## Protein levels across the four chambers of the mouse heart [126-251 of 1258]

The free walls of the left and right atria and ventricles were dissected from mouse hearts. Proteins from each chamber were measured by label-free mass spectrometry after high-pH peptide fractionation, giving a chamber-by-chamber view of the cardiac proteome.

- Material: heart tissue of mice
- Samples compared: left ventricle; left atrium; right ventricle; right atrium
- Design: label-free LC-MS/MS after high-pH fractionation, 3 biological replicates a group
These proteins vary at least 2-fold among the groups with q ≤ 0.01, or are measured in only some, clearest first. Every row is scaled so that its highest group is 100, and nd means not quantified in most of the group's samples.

| gene name | name | left ventricle | left atrium | right ventricle | right atrium |
| --- | --- | --- | --- | --- | --- |
| Ppif | Peptidyl-prolyl cis-trans isomerase F, mitochondrial | 100 | 21 | 99 | 21 |
| Iba57 | Iron-sulfur cluster assembly factor IBA57, mitochondrial | 100 | 24 | 87 | 22 |
| Coq10a | coenzyme Q10 homolog A (yeast) | 100 | 24 | 88 | 17 |
| Uqcc3 | Ubiquinol-cytochrome-c reductase complex assembly factor 3 | 97 | 16 | 100 | 13 |
| Ckmt1 | Creatine kinase U-type, mitochondrial | 11 | 30 | nd | 100 |
| Ak4 | Adenylate kinase 4, mitochondrial | 100 | 18 | 95 | 20 |
| Postn | Periostin | 17 | 68 | 17 | 100 |
| Vwa8 | von Willebrand factor A domain-containing protein 8 | 100 | 30 | 100 | 29 |
| Hspb6 | Heat shock protein beta-6 | 100 | 19 | 70 | 22 |
| Aspn | Asporin | 7 | 30 | 43 | 100 |
| Tppp3 | Tubulin polymerization-promoting protein family member 3 | 20 | 57 | 33 | 100 |
| Akr1b8 | Aldose reductase-related protein 2 | 16 | 100 | 21 | 74 |
| Rbp1 | Retinol-binding protein 1 | 16 | 100 | 19 | 72 |
| Hnrnpc | Heterogeneous nuclear ribonucleoproteins C1/C2 | 32 | 85 | 15 | 100 |
| Fbln1 | Fibulin-1 | 16 | 52 | 19 | 100 |
| Macrod1 | ADP-ribose glycohydrolase MACROD1 | 68 | 21 | 100 | 22 |
| Fbln5 | Fibulin-5 | 19 | 100 | 26 | 82 |
| Cox17 | Cytochrome c oxidase copper chaperone | 100 | 20 | 87 | 23 |
| Bcat2 | Branched-chain-amino-acid aminotransferase, mitochondrial | 100 | 31 | 94 | 23 |
| Triap1 | TP53-regulated inhibitor of apoptosis 1 | 100 | 23 | 87 | 21 |
| Acox1 | Peroxisomal acyl-coenzyme A oxidase 1 | 73 | 25 | 100 | 19 |
| Prelp | Prolargin | 15 | 72 | 23 | 100 |
| Nherf1 | Na(+)/H(+) exchange regulatory cofactor NHE-RF1 | 16 | 100 | 27 | 98 |
| Gna11 | Guanine nucleotide-binding protein subunit alpha-11 | 18 | 96 | 49 | 100 |
| Fgl2 | Fibroleukin | 23 | 74 | 15 | 100 |
| Bphl | Serine hydrolase BPHL | 100 | 24 | 94 | 21 |
| Dnajc19 | DnaJ (Hsp40) homolog, subfamily C, member 19 | 90 | 28 | 100 | 21 |
| Arfgef1 | Brefeldin A-inhibited guanine nucleotide-exchange protein 1 | 15 | 100 | 37 | 76 |
| Pln | Phospholamban | 73 | 21 | 100 | 11 |
| Dym | Dymeclin | nd | 76 | 13 | 100 |
| Txnrd2 | thioredoxin reductase 2 | 100 | 24 | 92 | 29 |
| Ephx2 | Bifunctional epoxide hydrolase 2 | 97 | 32 | 100 | 26 |
| Pdlim4 | PDZ and LIM domain protein 4 | 24 | 70 | 32 | 100 |
| Mrpl27 | Large ribosomal subunit protein bL27m | 100 | 20 | 74 | 23 |
| Nt5dc2 | 5-nucleotidase domain containing 2 | nd | 100 | 12 | 100 |
| Crat | Carnitine O-acetyltransferase | 91 | 32 | 100 | 28 |
| Fblim1 | Filamin-binding LIM protein 1 | 100 | 46 | 94 | 21 |
| Acadm | Medium-chain specific acyl-CoA dehydrogenase, mitochondrial | 91 | 30 | 100 | 27 |
| Acads | Short-chain specific acyl-CoA dehydrogenase, mitochondrial | 85 | 26 | 100 | 30 |
| Snap91 | synaptosomal-associated protein 91 | 16 | 100 | 26 | 59 |
| Kcnj5 | G protein-activated inward rectifier potassium channel 4 | 12 | 57 | nd | 100 |
| Dbt | Lipoamide acyltransferase component of branched-chain alpha-keto acid dehydrogenase complex, mitochondrial | 100 | 31 | 95 | 29 |
| Col6a3 | collagen, type VI, alpha 3 | 18 | 66 | 31 | 100 |
| Bola3 | BolA-like protein 3 | 100 | 30 | 66 | 20 |
| Corin | Atrial natriuretic peptide-converting enzyme | 21 | 100 | 32 | 82 |
| Lyrm7 | Complex III assembly factor LYRM7 | 100 | 29 | 89 | 19 |
| Etfdh | Electron transfer flavoprotein-ubiquinone oxidoreductase, mitochondrial | 100 | 30 | 88 | 27 |
| Hsdl2 | Hydroxysteroid dehydrogenase-like protein 2 | 100 | 32 | 90 | 26 |
| Ociad2 | OCIA domain-containing protein 2 | 14 | 80 | 20 | 100 |
| Adipoq | Adiponectin | 12 | 66 | 24 | 100 |
| Atp6v0d1 | V-type proton ATPase subunit d 1 | 8 | 79 | 35 | 100 |
| Gstt2 | Glutathione S-transferase theta-2 | 13 | 100 | 45 | 85 |
| Spryd7 | SPRY domain-containing protein 7 | 23 | 100 | 25 | 91 |
| Ndufaf2 | NADH dehydrogenase [ubiquinone] 1 alpha subcomplex assembly factor 2 | 100 | 31 | 82 | 28 |
| Etfrf1 | Electron transfer flavoprotein regulatory factor 1 | 83 | 27 | 100 | 21 |
| Coq3 | Ubiquinone biosynthesis O-methyltransferase, mitochondrial | 94 | 32 | 100 | 28 |
| Efemp2 | epidermal growth factor-containing fibulin-like extracellular matrix protein 2 | nd | 69 | 14 | 100 |
| Casp6 | Caspase-6 | 15 | 64 | 32 | 100 |
| Prmt1 | Protein arginine N-methyltransferase 1 | 14 | 100 | 85 | 93 |
| Fdx1 | Adrenodoxin, mitochondrial | 100 | 24 | 74 | 20 |
| Dnaja3 | DnaJ homolog subfamily A member 3, mitochondrial | 100 | 35 | 92 | 28 |
| Tha1 | threonine aldolase 1 | 100 | 26 | 83 | 22 |
| Prkag1 | 5'-AMP-activated protein kinase subunit gamma-1 | 14 | 100 | 97 | 58 |
| Ivns1abp | Influenza virus NS1A-binding protein homolog | 93 | 7 | 100 | 11 |
| Cycs | Cytochrome c, somatic | 100 | 27 | 91 | 25 |
| Cds2 | Phosphatidate cytidylyltransferase 2 | 16 | 100 | 28 | 93 |
| Nqo1 | NAD(P)H dehydrogenase [quinone] 1 | 100 | 25 | 95 | 25 |
| Psip1 | PC4 and SFRS1-interacting protein | 15 | 64 | 37 | 100 |
| Trim72 | Tripartite motif-containing protein 72 | 100 | 41 | 91 | 30 |
| Igfbp5 | Insulin-like growth factor-binding protein 5 | 13 | 100 | 21 | 77 |
| Dsg2 | Desmoglein-2 | 24 | 82 | 39 | 100 |
| Timm13 | Mitochondrial import inner membrane translocase subunit Tim13 | 95 | 37 | 100 | 30 |
| Fmo2 | Dimethylaniline monooxygenase [N-oxide-forming] 2 | 22 | 66 | 29 | 100 |
| Pyurf | Protein preY, mitochondrial | 100 | 18 | 71 | 24 |
| Coq7 | NADPH-dependent 3-demethoxyubiquinone 3-hydroxylase, mitochondrial | 78 | 36 | 100 | 23 |
| Tst | Thiosulfate sulfurtransferase | 75 | 22 | 100 | 46 |
| Synm | Synemin | 13 | 78 | 11 | 100 |
| Stat5b | Signal transducer and activator of transcription 5B | 21 | 100 | 36 | 87 |
| Atad3a | ATPase family AAA domain-containing protein 3A | 98 | 37 | 100 | 31 |
| Aldh1l2 | Mitochondrial 10-formyltetrahydrofolate dehydrogenase | 29 | 100 | 38 | 92 |
| Ak2 | Adenylate kinase 2, mitochondrial | 100 | 36 | 87 | 31 |
| Echs1 | Enoyl-CoA hydratase, mitochondrial | 100 | 37 | 94 | 26 |
| Ugdh | UDP-glucose 6-dehydrogenase | 18 | 66 | 28 | 100 |
| Oxct1 | Succinyl-CoA:3-ketoacid coenzyme A transferase 1, mitochondrial | 97 | 31 | 100 | 26 |
| Slc4a1 | Band 3 anion transport protein | 14 | 100 | 35 | 98 |
| Ephx1 | Epoxide hydrolase 1 | 24 | 77 | 42 | 100 |
| Pdha1 | Pyruvate dehydrogenase E1 component subunit alpha, somatic form, mitochondrial | 100 | 35 | 90 | 31 |
| Dpep1 | Dipeptidase 1 | 21 | 48 | 26 | 100 |
| Atp1a2 | Sodium/potassium-transporting ATPase subunit alpha-2 | 100 | 34 | 78 | 25 |
| Hsd17b4 | Peroxisomal multifunctional enzyme type 2 | 98 | 37 | 100 | 29 |
| Acadvl | Very long-chain specific acyl-CoA dehydrogenase, mitochondrial | 74 | 40 | 100 | 32 |
| Chchd5 | Coiled-coil-helix-coiled-coil-helix domain-containing protein 5 | 83 | 20 | 100 | 21 |
| Pdlim3 | PDZ and LIM domain protein 3 | 26 | 61 | 26 | 100 |
| Cltc | Clathrin heavy chain 1 | 27 | 100 | 52 | 92 |
| Stt3a | Dolichyl-diphosphooligosaccharide--protein glycosyltransferase subunit STT3A | 16 | 94 | 27 | 100 |
| Ppa2 | Inorganic pyrophosphatase 2, mitochondrial | 98 | 33 | 100 | 31 |
| Tesc | Calcineurin B homologous protein 3 | 100 | 8 | 46 | 6 |
| Ndufs8 | NADH dehydrogenase [ubiquinone] iron-sulfur protein 8, mitochondrial | 54 | 24 | 100 | 27 |
| Acad11 | acyl-Coenzyme A dehydrogenase family, member 11 | 80 | 37 | 100 | 27 |
| Bgn | Biglycan | 29 | 84 | 36 | 100 |
| Cox6c | Cytochrome c oxidase subunit 6C | 57 | 23 | 100 | 24 |
| Grpel1 | GrpE protein homolog 1, mitochondrial | 88 | 34 | 100 | 28 |
| Gcsh | Glycine cleavage system H protein, mitochondrial | 82 | 28 | 100 | 17 |
| Amacr | Alpha-methylacyl-CoA racemase | 98 | 36 | 100 | 28 |
| Nmnat3 | Nicotinamide/nicotinic acid mononucleotide adenylyltransferase 3 | 100 | 29 | 78 | 25 |
| Cacna2d1 | Voltage-dependent calcium channel subunit alpha-2/delta-1 | 90 | 32 | 100 | 28 |
| Cox7c | Cytochrome c oxidase subunit 7C, mitochondrial | 18 | 9 | 100 | 9 |
| Agpat5 | 1-acyl-sn-glycerol-3-phosphate acyltransferase epsilon | 12 | 81 | 31 | 100 |
| Hdhd5 | Haloacid dehalogenase-like hydrolase domain-containing 5 | 100 | 27 | 100 | 31 |
| BC005624 | Splicing factor C9orf78 homolog | 100 | nd | nd | 14 |
| Fhl2 | Four and a half LIM domains protein 2 | 89 | 29 | 100 | 32 |
| Acy3 | N-acyl-aromatic-L-amino acid amidohydrolase (carboxylate-forming) | 23 | 57 | 30 | 100 |
| Pcolce | Procollagen C-endopeptidase enhancer 1 | 11 | 69 | 29 | 100 |
| Mlycd | Malonyl-CoA decarboxylase, mitochondrial | 70 | 31 | 100 | 28 |
| Arf1/Arf3 | ADP-ribosylation factor 1 | 17 | 69 | 26 | 100 |
| Aldh6a1 | Methylmalonate-semialdehyde/malonate-semialdehyde dehydrogenase [acylating], mitochondrial | 94 | 34 | 100 | 35 |
| Mrpl32 | mitochondrial ribosomal protein L32 | 100 | 32 | 72 | 19 |
| Cox6a2 | Cytochrome c oxidase subunit 6A2, mitochondrial | 80 | 10 | 100 | 25 |
| Naga | Alpha-N-acetylgalactosaminidase | 19 | 100 | 35 | 91 |
| Mccc2 | Methylcrotonoyl-CoA carboxylase beta chain, mitochondrial | 100 | 38 | 95 | 35 |
| Mrrf | Ribosome-recycling factor, mitochondrial | 100 | 30 | 86 | 28 |
| Ldhd | Probable D-lactate dehydrogenase, mitochondrial | 100 | 27 | 85 | 37 |
| Adprhl1 | Inactive ADP-ribosyltransferase ARH2 | 100 | 28 | 96 | 48 |
| Dpt | Dermatopontin | nd | 42 | 15 | 100 |
| Sucla2 | Succinate--CoA ligase [ADP-forming] subunit beta, mitochondrial | 90 | 45 | 100 | 35 |
| Zfpl1 | Zinc finger protein-like 1 | 20 | 100 | 34 | 89 |